Whole-cell proteome of human ChiPS4 induced pluripotent stem cells during SUMO E1 inhibition with ML792 (0, 24 and 48 h)

Human ChiPS4 induced pluripotent stem cells were given DMSO vehicle or 400 nM ML792 for 24 or 48 hours, and crude whole-cell extracts were analysed by label-free proteomics after splitting each sample into gel slices. ML792 is a selective inhibitor of the SUMO-activating enzyme (SAE1/UBA2). Blocking it stops new SUMO conjugation, and cellular SUMO proteases then strip SUMO from existing targets. In these cells, losing SUMO conjugation is accompanied by reduced levels of pluripotency factors such as NANOG, OCT4 and SOX2.

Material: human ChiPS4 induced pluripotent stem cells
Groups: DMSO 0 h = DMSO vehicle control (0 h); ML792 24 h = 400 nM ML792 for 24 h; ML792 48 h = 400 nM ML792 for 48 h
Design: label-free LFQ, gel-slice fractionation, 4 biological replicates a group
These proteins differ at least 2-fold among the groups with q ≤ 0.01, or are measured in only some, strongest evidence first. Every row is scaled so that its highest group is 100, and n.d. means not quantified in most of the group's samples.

TNC [P24821] | DMSO 0 h = 100, ML792 24 h = 46, ML792 48 h = 14
CCT5 [P48643] | DMSO 0 h = 19, ML792 24 h = 96, ML792 48 h = 100
APOBEC3B [Q9UH17] | DMSO 0 h = n.d., ML792 24 h = 28, ML792 48 h = 100
CA8 [P35219] | DMSO 0 h = n.d., ML792 24 h = 29, ML792 48 h = 100
H1-10 [Q92522] | DMSO 0 h = 99, ML792 24 h = 100, ML792 48 h = 37
DDX43 [Q9NXZ2] | DMSO 0 h = 30, ML792 24 h = 58, ML792 48 h = 100
SLC29A1 [Q99808] | DMSO 0 h = 39, ML792 24 h = 86, ML792 48 h = 100
HSPB1 [P04792] | DMSO 0 h = 30, ML792 24 h = 71, ML792 48 h = 100
OPTN [Q96CV9] | DMSO 0 h = n.d., ML792 24 h = 31, ML792 48 h = 100
FLT1 [P17948] | DMSO 0 h = 34, ML792 24 h = 45, ML792 48 h = 100
H1-1 [Q02539] | DMSO 0 h = 100, ML792 24 h = 83, ML792 48 h = 43
ASMTL [O95671] | DMSO 0 h = 41, ML792 24 h = 60, ML792 48 h = 100
GJA1 [P17302] | DMSO 0 h = 100, ML792 24 h = 100, ML792 48 h = 47
FAM83D [Q9H4H8] | DMSO 0 h = 41, ML792 24 h = 70, ML792 48 h = 100
COL14A1 [Q05707] | DMSO 0 h = 100, ML792 24 h = 67, ML792 48 h = 48

Among those that fall by 48 hours are the linker histones H1.10 and H1.1, the extracellular matrix protein tenascin and the gap junction protein connexin 43 (GJA1). Among those that rise are HSPB1 and the nucleoside transporter SLC29A1. The four replicates per time point are separate cultures of a single cell line, not samples from different donors.